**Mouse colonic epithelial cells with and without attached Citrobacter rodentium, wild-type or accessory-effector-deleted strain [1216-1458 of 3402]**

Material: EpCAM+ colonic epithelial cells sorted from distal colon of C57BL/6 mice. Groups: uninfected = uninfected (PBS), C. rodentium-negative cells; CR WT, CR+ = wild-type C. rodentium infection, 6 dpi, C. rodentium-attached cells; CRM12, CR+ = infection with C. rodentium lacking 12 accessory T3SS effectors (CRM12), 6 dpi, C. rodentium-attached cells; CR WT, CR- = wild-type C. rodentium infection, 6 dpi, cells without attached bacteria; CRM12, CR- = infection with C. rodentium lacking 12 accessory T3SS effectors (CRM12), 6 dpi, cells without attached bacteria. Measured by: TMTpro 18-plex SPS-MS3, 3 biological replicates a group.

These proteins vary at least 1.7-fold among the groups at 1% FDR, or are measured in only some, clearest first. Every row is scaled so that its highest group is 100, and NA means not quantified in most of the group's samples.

| gene | protein | organism | uninfected | CR WT, CR+ | CRM12, CR+ | CR WT, CR- | CRM12, CR- |
| --- | --- | --- | --- | --- | --- | --- | --- |
| Csad | Cysteine sulfinic acid decarboxylase | Mus musculus | 100 | 35 | 43 | 61 | 60 |
| Nme3 | Nucleoside diphosphate kinase 3 | Mus musculus | 100 | 39 | 46 | 40 | 51 |
| Vps33b | Vacuolar protein sorting-associated protein 33B | Mus musculus | 100 | 40 | 37 | 41 | 42 |
| Eppk1 | Epiplakin | Mus musculus | 100 | 36 | 45 | 38 | 45 |
| iciA | HTH-type transcriptional regulator ArgP | Citrobacter rodentium | NA | 100 | 31 | NA | NA |
| Prim1 | DNA primase small subunit | Mus musculus | 34 | 59 | 50 | 100 | 81 |
| Slc28a3 | Solute carrier family 28 member 3 | Mus musculus | 33 | 92 | 92 | 100 | 96 |
| dadA | D-amino acid dehydrogenase | Citrobacter rodentium | NA | 100 | 28 | NA | NA |
| entF | Enterobactin synthetase component F | Citrobacter rodentium | NA | 100 | 35 | NA | NA |
| Prkca | Protein kinase C alpha type | Mus musculus | 100 | 32 | 35 | 50 | 52 |
| Coro1b | Coronin-1B | Mus musculus | 100 | 33 | 33 | 46 | 52 |
| Add1 | Alpha-adducin | Mus musculus | 100 | 52 | 42 | 46 | 46 |
| Gstm2 | Glutathione S-transferase Mu 2 | Mus musculus | 100 | 30 | 35 | 44 | 45 |
| pspA | Phage shock protein A | Citrobacter rodentium | NA | 100 | 32 | NA | NA |
| ahpC | Alkyl hydroperoxide reductase C | Citrobacter rodentium | NA | 100 | 33 | NA | NA |
| sthA | Soluble pyridine nucleotide transhydrogenase | Citrobacter rodentium | NA | 100 | 32 | NA | NA |
| Ckm | Creatine kinase M-type | Mus musculus | 100 | 100 | 100 | 35 | 39 |
| hisS | Histidine--tRNA ligase | Citrobacter rodentium | NA | 100 | 29 | NA | NA |
| Fbp2 | Fructose-1,6-bisphosphatase isozyme 2 | Mus musculus | 100 | 33 | 36 | 45 | 47 |
| guaB | Inosine-5'-monophosphate dehydrogenase | Citrobacter rodentium | NA | 100 | 31 | NA | NA |
| kfcC | Putative fimbrial subunit | Citrobacter rodentium | NA | 100 | 34 | NA | NA |
| Map2k1 | Dual specificity mitogen-activated protein kinase kinase 1 | Mus musculus | 100 | 53 | 51 | 38 | 41 |
| dacC | serine-type D-Ala-D-Ala carboxypeptidase | Citrobacter rodentium | NA | 100 | 32 | NA | NA |
| artJ | Arginine ABC transporter, substrate-binding protein | Citrobacter rodentium | NA | 100 | 31 | NA | NA |
| treA | Periplasmic trehalase | Citrobacter rodentium | NA | 100 | 33 | NA | NA |
| Rrp9 | U3 small nucleolar RNA-interacting protein 2 | Mus musculus | 33 | 50 | 59 | 100 | 89 |
| manY | Mannose-specific PTS system EIIC component | Citrobacter rodentium | NA | 100 | 36 | NA | NA |
| ndh | NADH dehydrogenase | Citrobacter rodentium | NA | 100 | 33 | NA | NA |
| Slc25a40 | Mitochondrial glutathione transporter SLC25A40 | Mus musculus | 100 | 47 | 45 | 37 | 47 |
| selB | Selenocysteine-specific elongation factor | Citrobacter rodentium | NA | 100 | 35 | NA | NA |
| Esf1 | ESF1 homolog | Mus musculus | 33 | 55 | 56 | 100 | 76 |
| aroG | Phospho-2-dehydro-3-deoxyheptonate aldolase | Citrobacter rodentium | NA | 100 | 29 | NA | NA |
| Ehd1 | EH domain-containing protein 1 | Mus musculus | 100 | 60 | 64 | 36 | 43 |
| Q3TEI4 | Uncharacterized protein C15orf39 homolog | Mus musculus | 35 | 100 | 97 | 79 | 68 |
| frsA | Esterase FrsA | Citrobacter rodentium | NA | 100 | 34 | NA | NA |
| ROD_15181 | Putative aldehyde dehydrogenase | Citrobacter rodentium | NA | 100 | 31 | NA | NA |
| ftsA | Cell division protein FtsA | Citrobacter rodentium | NA | 100 | 35 | NA | NA |
| B3galt5 | Beta-1,3-galactosyltransferase 5 | Mus musculus | 36 | 100 | 86 | 81 | 77 |
| rhlB | ATP-dependent RNA helicase RhlB | Citrobacter rodentium | NA | 100 | 32 | NA | NA |
| Fhod1 | FH1/FH2 domain-containing protein 1 | Mus musculus | 100 | 37 | 34 | 57 | 56 |
| phoE | Outer membrane pore protein E | Citrobacter rodentium | NA | 100 | 23 | NA | NA |
| ffh | Signal recognition particle protein | Citrobacter rodentium | NA | 100 | 34 | NA | NA |
| sucB | Dihydrolipoyllysine-residue succinyltransferase component of 2-oxoglutarate dehydrogenase complex | Citrobacter rodentium | NA | 100 | 31 | NA | NA |
| Urb1 | Nucleolar pre-ribosomal-associated protein 1 | Mus musculus | 35 | 50 | 54 | 100 | 75 |
| pdxY | Pyridoxal kinase PdxY | Citrobacter rodentium | NA | 100 | 36 | NA | NA |
| Smarcc1 | SWI/SNF complex subunit SMARCC1 | Mus musculus | 37 | 66 | 69 | 100 | 93 |
| Cyp2c40 | Cytochrome P450 2C40 | Mus musculus | 100 | 34 | 45 | 30 | 41 |
| ROD_p2261 | Putative exported protein | Citrobacter rodentium | NA | 100 | 34 | NA | NA |
| Dnajc22 | DnaJ homolog subfamily C member 22 | Mus musculus | 39 | 73 | 69 | 100 | 94 |
| Noa1 | Nitric oxide-associated protein 1 | Mus musculus | 39 | 62 | 66 | 100 | 95 |
| katG | Catalase-peroxidase | Citrobacter rodentium | NA | 100 | 39 | NA | NA |
| ompF | Outer membrane protein F | Citrobacter rodentium | NA | 100 | 25 | NA | NA |
| Arpc3 | Actin-related protein 2/3 complex subunit 3 | Mus musculus | 100 | 52 | 44 | 35 | 44 |
| Pgp | Glycerol-3-phosphate phosphatase | Mus musculus | 100 | 34 | 37 | 65 | 67 |
| ROD_46291 | Putative anti-sigma factor antagonist | Citrobacter rodentium | NA | 100 | 30 | NA | NA |
| nuoG | NADH-quinone oxidoreductase | Citrobacter rodentium | NA | 100 | 33 | NA | NA |
| Atad2 | ATPase family AAA domain-containing protein 2 | Mus musculus | 37 | 53 | 53 | 100 | 79 |
| Cdk5 | Cyclin-dependent kinase 5 | Mus musculus | 100 | 38 | 39 | 50 | 53 |
| Ifih1 | Interferon-induced helicase C domain-containing protein 1 | Mus musculus | 100 | 32 | 37 | 45 | 46 |
| ROD_08221 | ABC transporter ATP-binding protein | Citrobacter rodentium | NA | 100 | 35 | NA | NA |
| ROD_15801 | GntR-family transcriptional regulator | Citrobacter rodentium | NA | 100 | 33 | NA | NA |
| Rsl1d1 | Ribosomal L1 domain-containing protein 1 | Mus musculus | 35 | 52 | 53 | 100 | 84 |
| nrdA | Ribonucleoside-diphosphate reductase | Citrobacter rodentium | NA | 100 | 27 | NA | NA |
| Kiaa1671 | Uncharacterized protein KIAA1671 | Mus musculus | 33 | 100 | 95 | 43 | 40 |
| Nudt4 | Diphosphoinositol polyphosphate phosphohydrolase 2 | Mus musculus | 100 | 30 | 32 | 35 | 39 |
| ppk | Polyphosphate kinase | Citrobacter rodentium | NA | 100 | 38 | NA | NA |
| pntA | NAD(P) transhydrogenase subunit alpha | Citrobacter rodentium | NA | 100 | 34 | NA | NA |
| Efhd2 | EF-hand domain-containing protein D2 | Mus musculus | 100 | 44 | 40 | 34 | 43 |
| Anp32a | Acidic leucine-rich nuclear phosphoprotein 32 family member A | Mus musculus | 100 | 38 | 36 | 71 | 60 |
| ROD_14211 | Putative aldo/keto reductase | Citrobacter rodentium | NA | 100 | 33 | NA | NA |
| secY | Protein translocase subunit SecY | Citrobacter rodentium | NA | 100 | 42 | NA | NA |
| Pccb | Propionyl-CoA carboxylase beta chain, mitochondrial | Mus musculus | 100 | 40 | 53 | 43 | 51 |
| Wdr55 | WD repeat-containing protein 55 | Mus musculus | 38 | 58 | 59 | 100 | 87 |
| topA | DNA topoisomerase 1 | Citrobacter rodentium | NA | 100 | 33 | NA | NA |
| ROD_26321 | Hypothetical prophage protein | Citrobacter rodentium | NA | 100 | 32 | NA | NA |
| atpD | ATP synthase subunit beta | Citrobacter rodentium | NA | 100 | 36 | NA | NA |
| argG | Argininosuccinate synthase | Citrobacter rodentium | NA | 100 | 34 | NA | NA |
| Cad | Multifunctional protein CAD | Mus musculus | 44 | 34 | 40 | 100 | 62 |
| purF | Amidophosphoribosyltransferase | Citrobacter rodentium | NA | 100 | 32 | NA | NA |
| Rorc | Nuclear receptor ROR-gamma | Mus musculus | 100 | 37 | 40 | 36 | 38 |
| Aldob | Fructose-bisphosphate aldolase B | Mus musculus | 100 | 33 | 41 | 40 | 53 |
| sdhB | Succinate dehydrogenase iron-sulfur subunit | Citrobacter rodentium | NA | 100 | 38 | NA | NA |
| ompC | Outer membrane protein C | Citrobacter rodentium | NA | 100 | 27 | NA | NA |
| prs | Ribose-phosphate pyrophosphokinase | Citrobacter rodentium | NA | 100 | 33 | NA | NA |
| Mcm3 | DNA replication licensing factor MCM3 | Mus musculus | 39 | 73 | 71 | 100 | 77 |
| argH | Argininosuccinate lyase | Citrobacter rodentium | NA | 100 | 34 | NA | NA |
| ftsH | ATP-dependent zinc metalloprotease FtsH | Citrobacter rodentium | NA | 100 | 36 | NA | NA |
| Lyplal1 | Lysophospholipase-like protein 1 | Mus musculus | 100 | 40 | 55 | 37 | 44 |
| Rap1gap2 | Rap1 GTPase-activating protein 2 | Mus musculus | 100 | 46 | 43 | 36 | 43 |
| Hpcal1 | Hippocalcin-like protein 1 | Mus musculus | 100 | 35 | 34 | 37 | 42 |
| Csrp1 | Cysteine and glycine-rich protein 1 | Mus musculus | 100 | 93 | 89 | 35 | 36 |
| Chst4 | Carbohydrate sulfotransferase 4 | Mus musculus | 36 | 82 | 96 | 100 | 86 |
| Aurkb | Aurora kinase B | Mus musculus | 33 | 42 | 38 | 100 | 71 |
| Pank4 | 4'-phosphopantetheine phosphatase | Mus musculus | 100 | 46 | 49 | 38 | 41 |
| ppiD | Peptidyl-prolyl cis-trans isomerase D | Citrobacter rodentium | NA | 100 | 37 | NA | NA |
| dos | Heme-regulated cyclic AMP phosphodiesterase (Direct oxygen sensor protein) | Citrobacter rodentium | NA | 100 | 40 | NA | NA |
| hslT | Small heat shock protein IbpA | Citrobacter rodentium | NA | 100 | 35 | NA | NA |
| polA | DNA polymerase I | Citrobacter rodentium | NA | 100 | 35 | NA | NA |
| radA | DNA repair protein RadA | Citrobacter rodentium | NA | 100 | 34 | NA | NA |
| Add3 | Gamma-adducin | Mus musculus | 100 | 56 | 42 | 42 | 40 |
| Dhx33 | ATP-dependent RNA helicase DHX33 | Mus musculus | 34 | 44 | 48 | 100 | 76 |
| Eno1 | Alpha-enolase | Mus musculus | 100 | 58 | 58 | 38 | 45 |
| Jak3 | Tyrosine-protein kinase JAK3 | Mus musculus | 36 | 95 | 89 | 97 | 100 |
| lpp | Major outer membrane lipoprotein Lpp | Citrobacter rodentium | NA | 100 | 35 | NA | NA |
| ROD_45461 | Putative ABC transporter, substrate-binding protein | Citrobacter rodentium | NA | 100 | 30 | NA | NA |
| Sil1 | Nucleotide exchange factor SIL1 | Mus musculus | 41 | 73 | 82 | 100 | 100 |
| Isyna1 | Inositol-3-phosphate synthase 1 | Mus musculus | 34 | 68 | 51 | 100 | 86 |
| murD | UDP-N-acetylmuramoylalanine--D-glutamate ligase | Citrobacter rodentium | NA | 100 | 32 | NA | NA |
| secD | Protein translocase subunit SecD | Citrobacter rodentium | NA | 100 | 39 | NA | NA |
| znuC | Zinc import ATP-binding protein | Citrobacter rodentium | NA | 100 | 37 | NA | NA |
| Cpped1 | Serine/threonine-protein phosphatase CPPED1 | Mus musculus | 100 | 36 | 40 | 52 | 52 |
| hpt | Hypoxanthine phosphoribosyltransferase | Citrobacter rodentium | NA | 100 | 34 | NA | NA |
| Cnksr3 | Connector enhancer of kinase suppressor of ras 3 | Mus musculus | 100 | 50 | 60 | 40 | 53 |
| ROD_40291 | Putative phosphatase | Citrobacter rodentium | NA | 100 | 35 | NA | NA |
| dacA | serine-type D-Ala-D-Ala carboxypeptidase | Citrobacter rodentium | NA | 100 | 37 | NA | NA |
| ribH | 6,7-dimethyl-8-ribityllumazine synthase | Citrobacter rodentium | NA | 100 | 34 | NA | NA |
| rraA | Regulator of ribonuclease activity A | Citrobacter rodentium | NA | 100 | 33 | NA | NA |
| Ddx51 | ATP-dependent RNA helicase DDX51 | Mus musculus | 37 | 54 | 55 | 100 | 89 |
| gltD | Glutamate synthase (NADPH) small subunit | Citrobacter rodentium | NA | 100 | 34 | NA | NA |
| Hmgb3 | High mobility group protein B3 | Mus musculus | 100 | 40 | 45 | 71 | 74 |
| Tst | Thiosulfate sulfurtransferase | Mus musculus | 100 | 42 | 48 | 38 | 47 |
| Nedd4l | E3 ubiquitin-protein ligase NEDD4-like | Mus musculus | 100 | 38 | 43 | 53 | 55 |
| Knop1 | Lysine-rich nucleolar protein 1 | Mus musculus | 36 | 57 | 53 | 100 | 78 |
| Slc6a6 | Sodium- and chloride-dependent taurine transporter | Mus musculus | 34 | 96 | 89 | 100 | 84 |
| Cryzl2 | Quinone oxidoreductase-like protein 2 | Mus musculus | 100 | 43 | 55 | 36 | 41 |
| Ca12 | Carbonic anhydrase 12 | Mus musculus | 26 | 48 | 45 | 100 | 70 |
| cysC | Adenylyl-sulfate kinase | Citrobacter rodentium | NA | 100 | 36 | NA | NA |
| Usp36 | Ubiquitin carboxyl-terminal hydrolase 36 | Mus musculus | 35 | 46 | 47 | 100 | 73 |
| Rbm34 | RNA-binding protein 34 | Mus musculus | 37 | 52 | 56 | 100 | 88 |
| parC | DNA topoisomerase 4 subunit A | Citrobacter rodentium | NA | 100 | 36 | NA | NA |
| Cyp2d9 | Cytochrome P450 2D9 | Mus musculus | 56 | 95 | 100 | 33 | 57 |
| vacJ | Lipoprotein | Citrobacter rodentium | NA | 100 | 35 | NA | NA |
| Nsd2 | Histone-lysine N-methyltransferase NSD2 | Mus musculus | 33 | 38 | 41 | 100 | 62 |
| recA | Protein RecA | Citrobacter rodentium | NA | 100 | 34 | NA | NA |
| Pdss1 | All trans-polyprenyl-diphosphate synthase PDSS1 | Mus musculus | 39 | 52 | 61 | 100 | 94 |
| Rdx | Radixin | Mus musculus | 100 | 36 | 37 | 49 | 58 |
| rodZ | Cytoskeleton protein RodZ | Citrobacter rodentium | NA | 100 | 31 | NA | NA |
| Txn | Thioredoxin | Mus musculus | 100 | 34 | 36 | 59 | 60 |
| Kif23 | Kinesin-like protein KIF23 | Mus musculus | 31 | 42 | 40 | 100 | 77 |
| Cdca7l | Cell division cycle-associated 7-like protein | Mus musculus | 35 | 31 | 34 | 100 | 55 |
| Irag2 | Inositol 1,4,5-triphosphate receptor associated 2 | Mus musculus | 100 | 58 | 64 | 42 | 47 |
| Sowahc | Ankyrin repeat domain-containing protein SOWAHC | Mus musculus | 100 | 40 | 47 | 38 | 47 |
| gltL | Glutamate/aspartate ABC transporter, ATP-binding protein | Citrobacter rodentium | NA | 100 | 33 | NA | NA |
| Ptn | Pleiotrophin | Mus musculus | 100 | 35 | 52 | 31 | 50 |
| fis | DNA-binding protein Fis | Citrobacter rodentium | NA | 100 | 36 | NA | NA |
| mipA | MltA-interacting protein | Citrobacter rodentium | NA | 100 | 36 | NA | NA |
| mdoH | Glucans biosynthesis glucosyltransferase H | Citrobacter rodentium | NA | 100 | 41 | NA | NA |
| Lrig1 | Leucine-rich repeats and immunoglobulin-like domains protein 1 | Mus musculus | 33 | 32 | 35 | 100 | 70 |
| Acadm | Medium-chain specific acyl-CoA dehydrogenase, mitochondrial | Mus musculus | 100 | 44 | 52 | 39 | 47 |
| atpF | ATP synthase subunit b | Citrobacter rodentium | NA | 100 | 39 | NA | NA |
| Stard10 | START domain-containing protein 10 | Mus musculus | 100 | 38 | 38 | 55 | 53 |
| ROD_33061 | Oxo-acid lyase | Citrobacter rodentium | NA | 100 | 32 | NA | NA |
| Abt1 | Activator of basal transcription 1 | Mus musculus | 35 | 51 | 52 | 100 | 78 |
| Smpdl3b | Acid sphingomyelinase-like phosphodiesterase 3b | Mus musculus | 26 | 32 | 35 | 100 | 59 |
| Slk | STE20-like serine/threonine-protein kinase | Mus musculus | 100 | 40 | 41 | 42 | 47 |
| Aldh6a1 | Methylmalonate-semialdehyde/malonate-semialdehyde dehydrogenase [acylating], mitochondrial | Mus musculus | 100 | 43 | 51 | 38 | 48 |
| Manba | Beta-mannosidase | Mus musculus | 100 | 44 | 58 | 41 | 54 |
| Pfn1 | Profilin-1 | Mus musculus | 100 | 37 | 38 | 52 | 50 |
| Fahd1 | Oxaloacetate tautomerase FAHD1, mitochondrial | Mus musculus | 100 | 42 | 50 | 37 | 46 |
| mukF | Chromosome partition protein MukF | Citrobacter rodentium | NA | 100 | 32 | NA | NA |
| fdx | 2Fe-2S ferredoxin | Citrobacter rodentium | NA | 100 | 28 | NA | NA |
| Abr | Active breakpoint cluster region-related protein | Mus musculus | 100 | 37 | 41 | 49 | 50 |
| cysN | Sulfate adenylyltransferase subunit 1 | Citrobacter rodentium | NA | 100 | 36 | NA | NA |
| Rpl12 | Large ribosomal subunit protein uL11 | Mus musculus | 82 | 51 | 42 | 81 | 100 |
| ROD_08791 | Epimerase domain-containing protein | Citrobacter rodentium | NA | 100 | 40 | NA | NA |
| glmM | Phosphoglucosamine mutase | Citrobacter rodentium | NA | 100 | 35 | NA | NA |
| rlpA | Endolytic peptidoglycan transglycosylase RlpA | Citrobacter rodentium | NA | 100 | 35 | NA | NA |
| mukB | Chromosome partition protein MukB | Citrobacter rodentium | NA | 100 | 35 | NA | NA |
| hflC | Protein HflC | Citrobacter rodentium | NA | 100 | 35 | NA | NA |
| lipA | Lipoyl synthase | Citrobacter rodentium | NA | 100 | 32 | NA | NA |
| dapB | 4-hydroxy-tetrahydrodipicolinate reductase | Citrobacter rodentium | NA | 100 | 36 | NA | NA |
| putA | Bifunctional protein PutA | Citrobacter rodentium | NA | 100 | 36 | NA | NA |
| Brk1 | Protein BRICK1 | Mus musculus | 100 | 38 | 40 | 44 | 53 |
| Abo | Histo-blood group ABO system transferase | Mus musculus | 88 | 91 | 100 | 38 | 42 |
| Nudcd2 | NudC domain-containing protein 2 | Mus musculus | 97 | 38 | 43 | 100 | 97 |
| Gys1 | Glycogen [starch] synthase, muscle | Mus musculus | 100 | 42 | 37 | 41 | 45 |
| rdoA | Stress response kinase A | Citrobacter rodentium | NA | 100 | 31 | NA | NA |
| Acyp1 | Acylphosphatase-1 | Mus musculus | 100 | 29 | 33 | 40 | 49 |
| add | Adenosine deaminase | Citrobacter rodentium | NA | 100 | 37 | NA | NA |
| Ppfibp1 | Liprin-beta-1 | Mus musculus | 44 | 100 | 90 | 95 | 84 |
| Ston1 | Stonin-1 | Mus musculus | 100 | 44 | 43 | 36 | 43 |
| Ddx31 | ATP-dependent DNA helicase DDX31 | Mus musculus | 41 | 57 | 59 | 100 | 82 |
| Ppm1l | Protein phosphatase 1L | Mus musculus | 41 | 100 | 92 | 94 | 90 |
| lpoB | Penicillin-binding protein activator LpoB | Citrobacter rodentium | NA | 100 | 36 | NA | NA |
| hemY | Porphyrin biosynthetic protein | Citrobacter rodentium | NA | 100 | 34 | NA | NA |
| Map4 | Microtubule-associated protein 4 | Mus musculus | 100 | 39 | 33 | 32 | 37 |
| pldA | Phospholipase A1 | Citrobacter rodentium | NA | 100 | 37 | NA | NA |
| Adck5 | Uncharacterized aarF domain-containing protein kinase 5 | Mus musculus | 100 | 44 | 45 | 40 | 47 |
| ilvB | Acetolactate synthase | Citrobacter rodentium | NA | 100 | 38 | NA | NA |
| yajC | Sec translocon accessory complex subunit YajC | Citrobacter rodentium | NA | 100 | 36 | NA | NA |
| Tmem214 | Transmembrane protein 214 | Mus musculus | 44 | 82 | 81 | 100 | 92 |
| Ankdd1b | Ankyrin repeat and death domain-containing protein 1B | Mus musculus | 37 | 84 | 82 | 100 | 84 |
| Trim2 | Tripartite motif-containing protein 2 | Mus musculus | 100 | 39 | 45 | 41 | 47 |
| argC | N-acetyl-gamma-glutamyl-phosphate reductase | Citrobacter rodentium | NA | 100 | 33 | NA | NA |
| Actr3 | Actin-related protein 3 | Mus musculus | 100 | 57 | 47 | 39 | 49 |
| Kng1 | Kininogen-1 | Mus musculus | 57 | 100 | 66 | 39 | 30 |
| ROD_13261 | Putative sodium:dicarboxylate symporter | Citrobacter rodentium | NA | 100 | 36 | NA | NA |
| rplR | 50S ribosomal protein L18 | Citrobacter rodentium | NA | 100 | 35 | NA | NA |
| Acy1 | Aminoacylase-1 | Mus musculus | 100 | 38 | 43 | 44 | 51 |
| ndpA | Nucleoid-associated protein ROD_23171 | Citrobacter rodentium | NA | 100 | 34 | NA | NA |
| Rfk | Riboflavin kinase | Mus musculus | 100 | 50 | 46 | 36 | 50 |
| Aldh18a1 | Delta-1-pyrroline-5-carboxylate synthase | Mus musculus | 38 | 73 | 76 | 100 | 95 |
| Fblim1 | Filamin-binding LIM protein 1 | Mus musculus | 100 | 42 | 40 | 38 | 44 |
| argE | Acetylornithine deacetylase | Citrobacter rodentium | NA | 100 | 35 | NA | NA |
| Slc1a4 | Neutral amino acid transporter A | Mus musculus | 25 | 39 | 43 | 100 | 75 |
| moaB | Molybdenum cofactor biosynthesis protein B | Citrobacter rodentium | NA | 100 | 33 | NA | NA |
| mrp | Iron-sulfur cluster carrier protein | Citrobacter rodentium | NA | 100 | 38 | NA | NA |
| Jarid2 | Protein Jumonji | Mus musculus | 42 | 77 | 76 | 100 | 86 |
| nuoF | NADH-quinone oxidoreductase subunit F | Citrobacter rodentium | NA | 100 | 33 | NA | NA |
| glnB | Nitrogen regulatory protein p-II | Citrobacter rodentium | NA | 100 | 35 | NA | NA |
| Zdhhc13 | Palmitoyltransferase ZDHHC13 | Mus musculus | 42 | 100 | 95 | 82 | 88 |
| Rep15 | Rab15 effector protein | Mus musculus | 100 | 83 | 99 | 37 | 48 |
| Qdpr | Dihydropteridine reductase | Mus musculus | 100 | 42 | 50 | 41 | 50 |
| ROD_46831 | Putative phospholipid-binding protein | Citrobacter rodentium | NA | 100 | 39 | NA | NA |
| ROD_27991 | DUF2058 domain-containing protein | Citrobacter rodentium | NA | 100 | 36 | NA | NA |
| Maoa | Amine oxidase [flavin-containing] A | Mus musculus | 100 | 42 | 51 | 39 | 48 |
| Fcf1 | rRNA-processing protein FCF1 homolog | Mus musculus | 33 | 41 | 47 | 100 | 89 |
| bamB | Outer membrane protein assembly factor BamB | Citrobacter rodentium | NA | 100 | 37 | NA | NA |
| Fmo4 | Dimethylaniline monooxygenase [N-oxide-forming] 4 | Mus musculus | 100 | 45 | 53 | 40 | 47 |
| ROD_46411 | CRM domain-containing protein | Citrobacter rodentium | NA | 100 | 29 | NA | NA |
| Gcnt1 | Beta-1,3-galactosyl-O-glycosyl-glycoprotein beta-1,6-N-acetylglucosaminyltransferase | Mus musculus | 100 | 84 | 82 | 39 | 41 |
| Ptpn11 | Tyrosine-protein phosphatase non-receptor type 11 | Mus musculus | 100 | 67 | 65 | 39 | 43 |
| Gss | Glutathione synthetase | Mus musculus | 100 | 36 | 39 | 65 | 64 |
| Cotl1 | Coactosin-like protein | Mus musculus | 100 | 36 | 42 | 64 | 62 |
| codA | Cytosine deaminase | Citrobacter rodentium | NA | 100 | 32 | NA | NA |
| sufA | Fe-S cluster assembly protein | Citrobacter rodentium | NA | 100 | 32 | NA | NA |
| Racgap1 | Rac GTPase-activating protein 1 | Mus musculus | 30 | 44 | 41 | 100 | 82 |
| Otc | Ornithine transcarbamylase, mitochondrial | Mus musculus | 100 | 40 | 56 | 41 | 49 |
| Cd74 | H-2 class II histocompatibility antigen gamma chain | Mus musculus | 27 | 43 | 24 | 100 | 40 |
| Tpi1 | Triosephosphate isomerase | Mus musculus | 100 | 38 | 38 | 61 | 64 |
| Ddx28 | Probable ATP-dependent RNA helicase DDX28 | Mus musculus | 41 | 67 | 69 | 100 | 94 |
| Acot2 | Acyl-coenzyme A thioesterase 2, mitochondrial | Mus musculus | 100 | 42 | 47 | 36 | 43 |
| Nom1 | Nucleolar MIF4G domain-containing protein 1 | Mus musculus | 40 | 50 | 48 | 100 | 80 |
| Sbds | Ribosome maturation protein SBDS | Mus musculus | 100 | 35 | 36 | 48 | 55 |
| Luzp1 | Leucine zipper protein 1 | Mus musculus | 100 | 61 | 60 | 39 | 49 |
| leuA | 2-isopropylmalate synthase | Citrobacter rodentium | NA | 100 | 37 | NA | NA |
| Fbxl8 | F-box/LRR-repeat protein 8 | Mus musculus | 100 | 32 | 37 | 52 | 53 |
| ROD_14501 | Putative exported protein | Citrobacter rodentium | NA | 100 | 38 | NA | NA |
| Iap | IgE-binding protein | Mus musculus | 40 | 79 | 82 | 100 | 90 |
| Akap10 | A-kinase anchor protein 10, mitochondrial | Mus musculus | 100 | 36 | 37 | 44 | 48 |
| Itgb6 | Integrin beta-6 | Mus musculus | 41 | 100 | 87 | 49 | 51 |
| Chlsn | Cholesin | Mus musculus | 78 | 43 | 41 | 85 | 100 |
| ROD_45901 | Putative membrane protein | Citrobacter rodentium | NA | 100 | 34 | NA | NA |